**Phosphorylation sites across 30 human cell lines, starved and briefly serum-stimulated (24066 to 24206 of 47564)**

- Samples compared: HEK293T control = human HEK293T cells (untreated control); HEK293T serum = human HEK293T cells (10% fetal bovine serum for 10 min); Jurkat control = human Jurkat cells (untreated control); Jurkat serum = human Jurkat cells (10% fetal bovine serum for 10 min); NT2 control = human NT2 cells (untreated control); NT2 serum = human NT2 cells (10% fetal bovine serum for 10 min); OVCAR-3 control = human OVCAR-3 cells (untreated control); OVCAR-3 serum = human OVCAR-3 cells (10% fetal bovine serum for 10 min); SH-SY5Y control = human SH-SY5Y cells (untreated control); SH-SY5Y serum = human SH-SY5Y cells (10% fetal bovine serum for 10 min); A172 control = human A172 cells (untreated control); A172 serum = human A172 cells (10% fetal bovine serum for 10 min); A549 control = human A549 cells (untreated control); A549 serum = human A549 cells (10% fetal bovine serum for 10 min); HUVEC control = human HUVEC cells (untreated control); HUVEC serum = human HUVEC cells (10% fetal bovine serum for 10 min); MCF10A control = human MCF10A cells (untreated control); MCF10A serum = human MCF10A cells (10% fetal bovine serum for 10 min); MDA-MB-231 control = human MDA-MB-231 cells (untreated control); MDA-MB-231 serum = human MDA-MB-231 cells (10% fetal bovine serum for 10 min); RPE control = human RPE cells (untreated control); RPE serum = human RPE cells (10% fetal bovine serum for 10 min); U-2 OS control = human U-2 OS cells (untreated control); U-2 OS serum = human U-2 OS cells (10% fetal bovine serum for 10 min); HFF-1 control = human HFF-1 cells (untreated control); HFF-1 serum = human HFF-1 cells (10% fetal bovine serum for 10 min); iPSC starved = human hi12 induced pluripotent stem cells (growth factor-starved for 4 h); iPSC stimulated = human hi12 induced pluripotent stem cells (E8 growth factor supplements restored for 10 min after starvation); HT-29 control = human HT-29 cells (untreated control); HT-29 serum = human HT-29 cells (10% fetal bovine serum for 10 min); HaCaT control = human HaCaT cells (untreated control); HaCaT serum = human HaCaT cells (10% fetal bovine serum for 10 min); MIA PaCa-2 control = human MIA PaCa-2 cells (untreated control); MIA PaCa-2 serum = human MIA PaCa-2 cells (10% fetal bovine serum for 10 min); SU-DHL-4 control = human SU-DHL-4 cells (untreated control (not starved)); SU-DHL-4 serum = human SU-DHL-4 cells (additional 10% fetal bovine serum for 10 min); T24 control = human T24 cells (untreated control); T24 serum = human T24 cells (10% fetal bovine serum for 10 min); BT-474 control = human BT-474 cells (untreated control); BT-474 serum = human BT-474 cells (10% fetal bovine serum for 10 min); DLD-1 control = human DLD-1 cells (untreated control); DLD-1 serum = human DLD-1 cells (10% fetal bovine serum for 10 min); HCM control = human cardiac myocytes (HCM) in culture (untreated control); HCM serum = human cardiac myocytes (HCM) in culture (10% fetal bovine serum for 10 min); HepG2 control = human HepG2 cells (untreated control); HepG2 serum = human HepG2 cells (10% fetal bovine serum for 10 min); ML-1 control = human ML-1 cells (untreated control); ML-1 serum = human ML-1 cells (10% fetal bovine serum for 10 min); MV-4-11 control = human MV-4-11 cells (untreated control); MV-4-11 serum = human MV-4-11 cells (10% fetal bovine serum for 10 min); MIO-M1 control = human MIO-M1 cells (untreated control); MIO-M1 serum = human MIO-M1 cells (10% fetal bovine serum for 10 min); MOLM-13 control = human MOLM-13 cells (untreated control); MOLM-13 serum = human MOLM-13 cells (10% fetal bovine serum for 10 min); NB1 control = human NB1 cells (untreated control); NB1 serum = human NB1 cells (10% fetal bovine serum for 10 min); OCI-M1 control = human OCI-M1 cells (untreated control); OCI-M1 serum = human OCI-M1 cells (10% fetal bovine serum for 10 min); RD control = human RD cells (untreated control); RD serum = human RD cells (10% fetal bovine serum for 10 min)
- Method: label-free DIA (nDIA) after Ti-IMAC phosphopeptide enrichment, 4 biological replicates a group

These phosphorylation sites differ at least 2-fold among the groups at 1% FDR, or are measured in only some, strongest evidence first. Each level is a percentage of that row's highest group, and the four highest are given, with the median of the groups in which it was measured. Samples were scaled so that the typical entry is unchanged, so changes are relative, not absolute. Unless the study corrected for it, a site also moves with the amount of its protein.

- C2CD5 S293, C2 domain-containing protein 5 [Q86YS7]; Jurkat control (100), Jurkat serum (97), T24 serum (81), OVCAR-3 serum (62), median of 16 (25)
- KIF21B S1215, Kinesin-like protein KIF21B [O75037]; SU-DHL-4 control (100), Jurkat control (90), SU-DHL-4 serum (84), NT2 control (83), median of 20 (37)
- PDS5B S1358, Sister chromatid cohesion protein PDS5 homolog B [Q9NTI5]; SU-DHL-4 control (100), HT-29 serum (100), HT-29 control (99), SU-DHL-4 serum (92), median of 60 (41)
- NPHP3 T1317, Nephrocystin-3 [Q7Z494]; HCM control (100), HCM serum (94), A172 serum (64), A172 control (49), median of 14 (18)
- AGTRAP S138, Type-1 angiotensin II receptor-associated protein [Q6RW13]; OCI-M1 control (100), MV-4-11 serum (100), MOLM-13 control (97), MV-4-11 control (92), median of 16 (64)
- BICD2 S582, Protein bicaudal D homolog 2 [Q8TD16]; HaCaT serum (100), HaCaT control (98), HFF-1 control (74), T24 control (68), median of 60 (34)
- SREBF2 S855, Sterol regulatory element-binding protein 2 [Q12772]; NB1 control (100), OCI-M1 control (96), NB1 serum (77), OCI-M1 serum (73), median of 22 (22)
- PDZRN3 T1065, E3 ubiquitin-protein ligase PDZRN3 [Q9UPQ7]; NB1 control (100), SH-SY5Y control (11), NB1 serum (4), SH-SY5Y serum (<1)
- UBR1 S1038, E3 ubiquitin-protein ligase UBR1 [Q8IWV7]; HCM control (100), HCM serum (29), BT-474 serum (9), BT-474 control (8), median of 8 (3)
- ACTB T106, Actin, cytoplasmic 1 [P60709]; MV-4-11 control (100), SU-DHL-4 control (94), MV-4-11 serum (88), Jurkat control (62), median of 12 (14)
- FAN1 S180, Fanconi-associated nuclease 1 [Q9Y2M0]; iPSC starved (100), NT2 control (97), iPSC stimulated (89), NT2 serum (88), median of 40 (11)
- FLNB S1988, Filamin-B [O75369]; HUVEC control (100), HUVEC serum (97), MCF10A control (36), MCF10A serum (27), median of 14 (10)
- AAMDC S3, Mth938 domain-containing protein [Q9H7C9]; HCM serum (100), HCM control (85), A172 serum (42), A172 control (37), median of 10 (24)
- TPI1 S212, Triosephosphate isomerase [P60174]; DLD-1 control (100), DLD-1 serum (97), HCM control (81), HT-29 serum (76), median of 58 (29)
- MEPCE S69, 7SK snRNA methylphosphate capping enzyme [Q7L2J0]; HT-29 control (100), HT-29 serum (93), OCI-M1 control (66), OCI-M1 serum (62), median of 60 (29)
- SIN3A S277, Paired amphipathic helix protein Sin3a [Q96ST3]; T24 control (100), HT-29 serum (90), HT-29 control (88), MIA PaCa-2 serum (88), median of 60 (37)
- RETREG1 S26, Reticulophagy regulator 1 [Q9H6L5]; NB1 serum (100), Jurkat serum (95), Jurkat control (94), NB1 control (68), median of 14 (25)
- SLA S190, Src-like-adapter [Q13239]; Jurkat serum (100), Jurkat control (99), MOLM-13 serum (68), MOLM-13 control (66), median of 10 (36)
- RAPGEF1 S477, Rap guanine nucleotide exchange factor 1 [Q13905]; SU-DHL-4 serum (100), HUVEC serum (68), HUVEC control (65), RD serum (53), median of 26 (9)
- BTBD7 S722, BTB/POZ domain-containing protein 7 [Q9P203]; HUVEC control (100), HUVEC serum (94), HaCaT control (84), RPE control (78), median of 54 (43)
- TMEM164 S74, Transmembrane protein 164 [Q5U3C3]; OCI-M1 control (100), OCI-M1 serum (92), MOLM-13 serum (24), MOLM-13 control (22), median of 10 (4)
- TARS1 Y298, Threonine--tRNA ligase 1, cytoplasmic [P26639]; MV-4-11 serum (100), MOLM-13 control (93), MOLM-13 serum (90), MV-4-11 control (89), median of 22 (19)
- SHANK2 S1052, SH3 and multiple ankyrin repeat domains protein 2 [Q9UPX8]; BT-474 control (100), BT-474 serum (41), NT2 control (38), NT2 serum (34), median of 12 (24)
- MYH9 Y754, Myosin-9 [P35579]; HUVEC control (100), HUVEC serum (93), HFF-1 control (35), HCM control (33), median of 18 (20)
- LCK S121, Tyrosine-protein kinase Lck [P06239]; Jurkat serum (100), Jurkat control (68), SU-DHL-4 serum (30), SU-DHL-4 control (28), median of 8 (6)
- ITPRID2 S1152, Protein ITPRID2 [P28290]; ML-1 serum (100), MCF10A serum (91), HepG2 serum (79), ML-1 control (45), median of 24 (9)
- STIL S779, SCL-interrupting locus protein [Q15468]; DLD-1 serum (100), DLD-1 control (78), Jurkat serum (76), OCI-M1 control (68), median of 34 (40)
- AHNAK S5854, Neuroblast differentiation-associated protein AHNAK [Q09666]; HaCaT control (100), MIO-M1 serum (88), HFF-1 serum (75), MIO-M1 control (71), median of 40 (22)
- LARP6 T202, La-related protein 6 [Q9BRS8]; MIO-M1 control (100), MIO-M1 serum (41), T24 control (32), MIA PaCa-2 serum (28), median of 32 (7)
- NEDD4L S225, E3 ubiquitin-protein ligase NEDD4-like [Q96PU5]; MDA-MB-231 serum (100), DLD-1 control (40), DLD-1 serum (38), MCF10A control (38), median of 24 (9)
- CDC42EP1 S143, Cdc42 effector protein 1 [Q00587]; RPE serum (100), RPE control (68), HEK293T serum (56), HUVEC serum (47), median of 24 (28)
- HADHA S756, Trifunctional enzyme subunit alpha, mitochondrial [P40939]; HepG2 serum (100), HepG2 control (89), ML-1 control (56), A549 control (55), median of 60 (31)
- NHSL3 T162, NHS-like protein 3 [Q9P206]; RPE serum (100), ML-1 serum (74), ML-1 control (61), HaCaT serum (60), median of 50 (20)
- SPOUT1 S177, 28S rRNA (uridine-N(3))-methyltransferase [Q5T280]; MOLM-13 serum (100), MOLM-13 control (98), OCI-M1 control (67), OCI-M1 serum (56), median of 14 (20)
- TAOK1 T288, Serine/threonine-protein kinase TAO1 [Q7L7X3]; HepG2 control (100), A549 serum (64), A549 control (61), HepG2 serum (57), median of 22 (10)
- TLK2 S771, Serine/threonine-protein kinase tousled-like 2 [Q86UE8]; MV-4-11 control (100), MV-4-11 serum (90), SU-DHL-4 serum (80), SH-SY5Y control (75), median of 18 (29)
- ARHGAP29 T861, Rho GTPase-activating protein 29 [Q52LW3]; OVCAR-3 serum (100), OVCAR-3 control (97), HUVEC control (76), HCM control (72), median of 12 (12)
- MAP3K7 S389, Mitogen-activated protein kinase kinase kinase 7 [O43318]; MCF10A control (100), RPE control (91), HUVEC control (90), RPE serum (86), median of 60 (40)
- ARHGAP8 T212, Rho GTPase-activating protein 8 [P85298]; DLD-1 serum (100), DLD-1 control (95), OVCAR-3 control (79), iPSC stimulated (77), median of 18 (30)
- PRKAB1 S96, 5'-AMP-activated protein kinase subunit beta-1 [Q9Y478]; Jurkat serum (100), Jurkat control (83), HFF-1 serum (24), MIO-M1 serum (24), median of 24 (5)
- AMMECR1L S74, AMMECR1-like protein [Q6DCA0]; U-2 OS serum (100), ML-1 serum (96), SH-SY5Y control (82), SH-SY5Y serum (81), median of 60 (42)
- DCAF5 Y859, DDB1- and CUL4-associated factor 5 [Q96JK2]; HUVEC serum (100), MCF10A control (100), HEK293T serum (58), RPE serum (48), median of 20 (31)
- MTDH S308, Protein LYRIC [Q86UE4]; MDA-MB-231 control (100), MOLM-13 serum (98), MOLM-13 control (93), MDA-MB-231 serum (88), median of 60 (38)
- ZNF318 T842, Zinc finger protein 318 [Q5VUA4]; SU-DHL-4 control (100), MOLM-13 control (82), NB1 control (81), HEK293T control (80), median of 22 (57)
- SIPA1L1 S97, Signal-induced proliferation-associated 1-like protein 1 [O43166]; OVCAR-3 control (100), OVCAR-3 serum (84), HFF-1 control (73), DLD-1 serum (62), median of 24 (19)
- KIF23 S684, Kinesin-like protein KIF23 [Q02241]; MIA PaCa-2 serum (100), iPSC stimulated (94), MDA-MB-231 serum (93), MDA-MB-231 control (86), median of 32 (56)
- PCDHGC3 S766, Protocadherin gamma-C3 [Q9UN70]; MIO-M1 control (100), RPE control (97), ML-1 control (92), RD serum (75), median of 16 (25)
- MYBL2 S585, Myb-related protein B [P10244]; OVCAR-3 serum (100), U-2 OS serum (92), DLD-1 serum (80), T24 serum (72), median of 42 (18)
- QSER1 T949, Glutamine and serine-rich protein 1 [Q2KHR3]; iPSC stimulated (100), iPSC starved (95), NB1 control (50), NB1 serum (43), median of 42 (12)
- SEPTIN7 Y30, Septin-7 [Q16181]; MV-4-11 control (100), MV-4-11 serum (89), HFF-1 control (69), MOLM-13 serum (44), median of 34 (10)
- ATXN2L S559, Ataxin-2-like protein [Q8WWM7]; HepG2 control (100), HepG2 serum (93), A172 control (74), HFF-1 control (73), median of 60 (40)
- LAMTOR1 S27, Ragulator complex protein LAMTOR1 [Q6IAA8]; OCI-M1 control (100), OCI-M1 serum (95), MV-4-11 serum (66), iPSC stimulated (62), median of 58 (38)
- NUMBL T265, Numb-like protein [Q9Y6R0]; A549 control (100), OVCAR-3 serum (78), A549 serum (73), NT2 control (66), median of 20 (35)
- MFN2 S27, Mitofusin-2 [O95140]; OCI-M1 control (100), OCI-M1 serum (86), HaCaT serum (36), HaCaT control (33), median of 14 (17)
- UBA3 S377, NEDD8-activating enzyme E1 catalytic subunit [Q8TBC4]; MIO-M1 control (100), MIO-M1 serum (76), MV-4-11 control (70), SU-DHL-4 control (70), median of 46 (20)
- DBT S220, Lipoamide acyltransferase component of branched-chain alpha-keto acid dehydrogenase complex, mitochondrial [P11182]; HepG2 control (100), HepG2 serum (81), HT-29 serum (47), HT-29 control (46), median of 20 (14)
- SNX1 S72, Sorting nexin-1 [Q13596]; HFF-1 control (100), HFF-1 serum (94), HUVEC serum (83), HUVEC control (75), median of 60 (26)
- COIL S301, Coilin [P38432]; HEK293T control (100), RD control (97), OCI-M1 control (79), OCI-M1 serum (73), median of 20 (43)
- WASHC2A S314, WASH complex subunit 2A [Q641Q2]; MDA-MB-231 control (100), OVCAR-3 control (69), T24 control (62), T24 serum (47), median of 28 (24)
- PAN3 S192, PAN2-PAN3 deadenylation complex subunit PAN3 [Q58A45]; HT-29 control (100), MOLM-13 serum (99), HT-29 serum (86), MOLM-13 control (71), median of 26 (38)
- RIPOR2 S489, Rho family-interacting cell polarization regulator 2 [Q9Y4F9]; SU-DHL-4 serum (100), SU-DHL-4 control (77), Jurkat control (6), Jurkat serum (<1)
- CPSF1 S168, Cleavage and polyadenylation specificity factor subunit 1 [Q10570]; MOLM-13 serum (100), MOLM-13 control (95), HepG2 serum (25), MIA PaCa-2 serum (22), median of 24 (10)
- CAMSAP1 S1052, Calmodulin-regulated spectrin-associated protein 1 [Q5T5Y3]; NB1 serum (100), NB1 control (89), OVCAR-3 serum (55), BT-474 serum (48), median of 46 (16)
- TCOF1 S1257, Treacle protein [Q13428]; MCF10A control (100), MCF10A serum (79), A549 control (69), A549 serum (66), median of 60 (30)
- FAM222B S296, Protein FAM222B [Q8WU58]; iPSC stimulated (100), iPSC starved (97), HUVEC control (45), BT-474 control (30), median of 24 (9)
- XKR5 S647, XK-related protein 5 [Q6UX68]; NB1 control (100), SH-SY5Y control (59), NB1 serum (30), SH-SY5Y serum (25), median of 14 (5)
- EPC1 S535, Enhancer of polycomb homolog 1 [Q9H2F5]; MV-4-11 serum (100), Jurkat serum (88), BT-474 control (60), MOLM-13 serum (54), median of 36 (16)
- CCT3 S252, T-complex protein 1 subunit gamma [P49368]; MIA PaCa-2 serum (100), RD control (92), NT2 serum (84), MCF10A serum (83), median of 58 (25)
- ARHGEF5 Y1370, Rho guanine nucleotide exchange factor 5 [Q12774]; MCF10A control (100), MCF10A serum (85), iPSC stimulated (4), HT-29 control (4), median of 8 (4)
- CDAN1 S93, Codanin-1 [Q8IWY9]; MIO-M1 serum (100), ML-1 serum (75), MDA-MB-231 serum (51), MOLM-13 control (33), median of 28 (10)
- PPP1CA S11, Serine/threonine-protein phosphatase PP1-alpha catalytic subunit [P62136]; MOLM-13 serum (100), MOLM-13 control (83), HT-29 control (34), HT-29 serum (30), median of 20 (14)
- PACS2 S370, Phosphofurin acidic cluster sorting protein 2 [Q86VP3]; HFF-1 control (100), HFF-1 serum (42), NB1 serum (32), NB1 control (28), median of 16 (11)
- VAMP7 S167, Vesicle-associated membrane protein 7 [P51809]; HCM serum (100), HCM control (100), ML-1 serum (64), ML-1 control (61), median of 20 (18)
- VPS18 S689, Vacuolar protein sorting-associated protein 18 homolog [Q9P253]; A172 serum (100), A172 control (93), MIO-M1 serum (71), ML-1 serum (66), median of 60 (35)
- AHNAK S5780, Neuroblast differentiation-associated protein AHNAK [Q09666]; T24 serum (100), U-2 OS serum (66), DLD-1 serum (42), RPE serum (39), median of 16 (15)
- NRG1 T482, Pro-neuregulin-1, membrane-bound isoform [Q02297]; HCM control (100), A549 control (97), MIO-M1 control (89), A549 serum (66), median of 14 (35)
- ANXA2 T3, Annexin A2 [P07355]; MIO-M1 serum (100), HCM control (70), MIO-M1 control (67), HFF-1 control (34), median of 20 (18)
- BLM S419, RecQ-like DNA helicase BLM [P54132]; MV-4-11 serum (100), MV-4-11 control (98), MOLM-13 control (93), Jurkat serum (53), median of 16 (15)
- FLOT2 S166, Flotillin-2 [Q14254]; OVCAR-3 serum (100), NT2 control (87), NT2 serum (83), OVCAR-3 control (79), median of 10 (53)
- ITGB4 S1604, Integrin beta-4 [P16144]; HaCaT serum (100), HT-29 serum (65), HaCaT control (52), HT-29 control (50), median of 10 (10)
- SP100 S193, Nuclear autoantigen Sp-100 [P23497]; HUVEC control (100), RD serum (97), RD control (65), MDA-MB-231 control (43), median of 8 (37)
- EVA1C S432, Protein eva-1 homolog C [P58658]; A549 control (100), MCF10A serum (92), MCF10A control (71), A549 serum (53), median of 10 (15)
- SYNE1 S39, Nesprin-1 [Q8NF91]; NB1 control (100), RD control (67), NB1 serum (64), RD serum (44), median of 8 (1)
- ABCF1 S287, ATP-binding cassette sub-family F member 1 [Q8NE71]; HCM control (100), HCM serum (50), OVCAR-3 control (31), OVCAR-3 serum (20), median of 24 (9)
- WASHC5 S917, WASH complex subunit 5 [Q12768]; HCM control (100), HCM serum (84), SU-DHL-4 control (75), OCI-M1 control (75), median of 60 (47)
- HNRNPK S154, Heterogeneous nuclear ribonucleoprotein K [P61978]; MOLM-13 serum (100), MOLM-13 control (82), MV-4-11 serum (42), OCI-M1 serum (37), median of 14 (18)
- TSHZ3 S837, Teashirt homolog 3 [Q63HK5]; HCM control (100), HFF-1 control (97), RD control (83), HCM serum (83), median of 26 (35)
- SRSF9 S121, Serine/arginine-rich splicing factor 9 [Q13242]; Jurkat serum (100), SU-DHL-4 control (51), Jurkat control (51), SU-DHL-4 serum (25), median of 6 (25)
- EEF1A1 Y141, Elongation factor 1-alpha 1 [P68104]; HFF-1 control (100), HFF-1 serum (99), HCM control (84), HCM serum (76), median of 60 (26)
- WRNIP1 S151, ATPase WRNIP1 [Q96S55]; MIA PaCa-2 control (100), Jurkat control (84), MIA PaCa-2 serum (54), SU-DHL-4 control (49), median of 24 (26)
- VARS1 S502, Valine--tRNA ligase [P26640]; HepG2 control (100), HepG2 serum (80), DLD-1 control (43), MCF10A serum (38), median of 26 (11)
- SUGP2 S277, SURP and G-patch domain-containing protein 2 [Q8IX01]; SU-DHL-4 control (100), SU-DHL-4 serum (83), MIA PaCa-2 serum (75), SH-SY5Y control (74), median of 58 (29)
- DHX38 S56, Pre-mRNA-splicing factor ATP-dependent RNA helicase PRP16 [Q92620]; HepG2 serum (100), U-2 OS serum (92), U-2 OS control (82), HFF-1 serum (66), median of 34 (26)
- CLIP2 S38, CAP-Gly domain-containing linker protein 2 [Q9UDT6]; SH-SY5Y control (100), SH-SY5Y serum (93), A172 control (63), MIO-M1 control (56), median of 20 (18)
- EPB41L3 S760, Band 4.1-like protein 3 [Q9Y2J2]; HUVEC control (100), HUVEC serum (82), ML-1 serum (40), HFF-1 control (36), median of 18 (11)
- SPAG9 S329, C-Jun-amino-terminal kinase-interacting protein 4 [O60271]; MIA PaCa-2 control (100), T24 serum (91), MIA PaCa-2 serum (82), HaCaT serum (67), median of 16 (20)
- TEX2 S91, Testis-expressed protein 2 [Q8IWB9]; A172 serum (100), OCI-M1 serum (72), NB1 control (68), A172 control (66), median of 18 (30)
- PYM1 S64, Partner of Y14 and mago [Q9BRP8]; OCI-M1 control (100), OCI-M1 serum (85), Jurkat control (57), HepG2 serum (54), median of 26 (16)
- TOP2A S1295, DNA topoisomerase 2-alpha [P11388]; SU-DHL-4 control (100), SU-DHL-4 serum (87), HepG2 serum (<1), HepG2 control (<1)
- MACF1 S4521, Microtubule-actin cross-linking factor 1, isoforms 1/2/3/4/5 [Q9UPN3]; iPSC starved (100), iPSC stimulated (92), A172 serum (63), A172 control (62), median of 60 (33)
- CENPC S447, Centromere protein C [Q03188]; NT2 serum (100), U-2 OS serum (98), iPSC stimulated (95), OCI-M1 serum (69), median of 40 (33)
- TJAP1 S300, Tight junction-associated protein 1 [Q5JTD0]; HFF-1 control (100), HUVEC serum (94), HFF-1 serum (91), HUVEC control (89), median of 60 (46)
- MAMLD1 S676, Mastermind-like domain-containing protein 1 [Q13495]; MDA-MB-231 serum (100), MDA-MB-231 control (84), MIO-M1 control (62), MIO-M1 serum (53), median of 20 (23)
- ARHGEF11 S655, Rho guanine nucleotide exchange factor 11 [O15085]; NB1 control (100), NB1 serum (95), HaCaT serum (73), HCM serum (41), median of 20 (9)
- DOCK5 S1347, Dedicator of cytokinesis protein 5 [Q9H7D0]; MCF10A control (100), MCF10A serum (79), HFF-1 control (29), T24 control (29), median of 22 (16)
- TARS1 S39, Threonine--tRNA ligase 1, cytoplasmic [P26639]; OCI-M1 control (100), OCI-M1 serum (75), iPSC starved (46), NT2 serum (34), median of 34 (16)
- TNKS1BP1 S1711, 182 kDa tankyrase-1-binding protein [Q9C0C2]; BT-474 control (100), HFF-1 serum (96), BT-474 serum (95), OVCAR-3 serum (75), median of 16 (40)
- AHNAK Y715, Neuroblast differentiation-associated protein AHNAK [Q09666]; MCF10A serum (100), HaCaT control (44), HaCaT serum (42), MCF10A control (35), median of 20 (15)
- SDE2 S278, Splicing regulator SDE2 [Q6IQ49]; HEK293T serum (100), HEK293T control (99), MCF10A control (92), MCF10A serum (74), median of 60 (41)
- MAP3K10 S502, Mitogen-activated protein kinase kinase kinase 10 [Q02779]; OVCAR-3 control (100), SH-SY5Y control (33), Jurkat control (22), HEK293T serum (18), median of 10 (15)
- KRT6A S546, Keratin, type II cytoskeletal 6A [P02538]; MCF10A serum (100), HaCaT control (90), HaCaT serum (60), MCF10A control (<1)
- PRRC2C S2013, Protein PRRC2C [Q9Y520]; MDA-MB-231 control (100), MDA-MB-231 serum (97), Jurkat control (90), MIA PaCa-2 serum (86), median of 60 (49)
- UBXN7 T306, UBX domain-containing protein 7 [O94888]; MIO-M1 control (100), SH-SY5Y serum (70), SH-SY5Y control (60), NT2 control (35), median of 24 (11)
- PSMB10 S229, Proteasome subunit beta type-10 [P40306]; OCI-M1 control (100), OCI-M1 serum (100), MOLM-13 serum (72), MOLM-13 control (63), median of 30 (13)
- PELP1 S477, Proline-, glutamic acid- and leucine-rich protein 1 [Q8IZL8]; HaCaT control (100), NT2 control (88), HaCaT serum (87), MIA PaCa-2 control (86), median of 60 (53)
- PDS5B S1166, Sister chromatid cohesion protein PDS5 homolog B [Q9NTI5]; HT-29 control (100), HT-29 serum (99), SU-DHL-4 control (85), SU-DHL-4 serum (77), median of 60 (34)
- ZDHHC5 S445, Palmitoyltransferase ZDHHC5 [Q9C0B5]; ML-1 control (100), ML-1 serum (75), MIO-M1 serum (69), HCM control (50), median of 26 (15)
- MAGI1 S938, Membrane-associated guanylate kinase, WW and PDZ domain-containing protein 1 [Q96QZ7]; iPSC starved (100), iPSC stimulated (78), OCI-M1 serum (69), OCI-M1 control (68), median of 10 (27)
- GIMAP5 T24, GTPase IMAP family member 5 [Q96F15]; Jurkat serum (100), Jurkat control (81), MOLM-13 serum (<1), MOLM-13 control (<1)
- GAS2L1 S352, GAS2-like protein 1 [Q99501]; HUVEC control (100), HUVEC serum (88), MDA-MB-231 serum (71), MDA-MB-231 control (70), median of 14 (29)
- IRAG2 S444, Inositol 1,4,5-triphosphate receptor associated 2 [Q12912]; SU-DHL-4 serum (100), SU-DHL-4 control (52), Jurkat control (1), Jurkat serum (<1)
- HIRIP3 S530, HIRA-interacting protein 3 [Q9BW71]; Jurkat serum (100), Jurkat control (90), OCI-M1 serum (88), OCI-M1 control (83), median of 60 (34)
- SAAL1 S6, Protein SAAL1 [Q96ER3]; HaCaT control (100), HaCaT serum (93), MIA PaCa-2 serum (85), MIA PaCa-2 control (83), median of 56 (38)
- ARHGAP23 S586, Rho GTPase-activating protein 23 [Q9P227]; HT-29 serum (100), HaCaT serum (97), HT-29 control (84), HaCaT control (79), median of 18 (28)
- SERPINB1 S300, Leukocyte elastase inhibitor [P30740]; HT-29 serum (100), HT-29 control (98), MOLM-13 serum (30), DLD-1 control (27), median of 8 (26)
- PLPPR3 S322, Phospholipid phosphatase-related protein type 3 [Q6T4P5]; SH-SY5Y control (100), iPSC starved (87), NT2 control (86), NB1 control (68), median of 14 (26)
- RPL24 S7, Large ribosomal subunit protein eL24 [P83731]; RPE serum (100), ML-1 serum (83), MV-4-11 serum (50), RD serum (48), median of 12 (43)
- TLK2 S144, Serine/threonine-protein kinase tousled-like 2 [Q86UE8]; SH-SY5Y serum (100), U-2 OS serum (77), U-2 OS control (50), A549 control (28), median of 22 (15)
- GPSM2 T544, G-protein-signaling modulator 2 [P81274]; HaCaT control (100), HaCaT serum (90), MIO-M1 control (89), U-2 OS control (85), median of 26 (45)
- KIAA0232 S156, Uncharacterized protein KIAA0232 [Q92628]; A549 serum (100), RPE control (94), RPE serum (84), DLD-1 control (81), median of 42 (12)
- RYBP S123, RING1 and YY1-binding protein [Q8N488]; MV-4-11 serum (100), MV-4-11 control (93), OCI-M1 control (16), NT2 control (9), median of 18 (6)
- ENTREP1 S440, Endosomal transmembrane epsin interactor 1 [Q15884]; iPSC stimulated (100), iPSC starved (70), ML-1 control (13), ML-1 serum (8), median of 8 (8)
- MINK1 S478, Misshapen-like kinase 1 [Q8N4C8]; HT-29 control (100), HepG2 control (82), HT-29 serum (77), HepG2 serum (70), median of 32 (13)
- ATXN1L T456, Ataxin-1-like [P0C7T5]; NB1 control (100), MIO-M1 control (98), HepG2 serum (91), NB1 serum (76), median of 60 (16)
- ZCCHC14 S210, Zinc finger CCHC domain-containing protein 14 [Q8WYQ9]; DLD-1 serum (100), U-2 OS serum (82), NB1 serum (81), BT-474 serum (81), median of 30 (30)
- ATF7IP2 S141, Activating transcription factor 7-interacting protein 2 [Q5U623]; OCI-M1 serum (100), OCI-M1 control (94), MOLM-13 serum (45), MOLM-13 control (33), median of 16 (13)
- TET2 S15 and/or S21, Methylcytosine dioxygenase TET2 [Q6N021]; NB1 control (100), MOLM-13 control (85), NB1 serum (73), MV-4-11 serum (70), median of 20 (43)
- CCDC9 S80, Coiled-coil domain-containing protein 9 [Q9Y3X0]; HT-29 control (100), HT-29 serum (92), T24 control (67), HUVEC control (64), median of 60 (31)
- MAP2K1 T386, Dual specificity mitogen-activated protein kinase kinase 1 [Q02750]; RD serum (100), MCF10A serum (77), RD control (69), RPE serum (36), median of 20 (6)
- DDX18 S74, ATP-dependent RNA helicase DDX18 [Q9NVP1]; U-2 OS control (100), SU-DHL-4 control (98), NT2 control (69), iPSC starved (69), median of 22 (24)
- IL17RD S444, Interleukin-17 receptor D [Q8NFM7]; RPE serum (100), SH-SY5Y serum (72), NT2 control (68), SH-SY5Y control (67), median of 12 (24)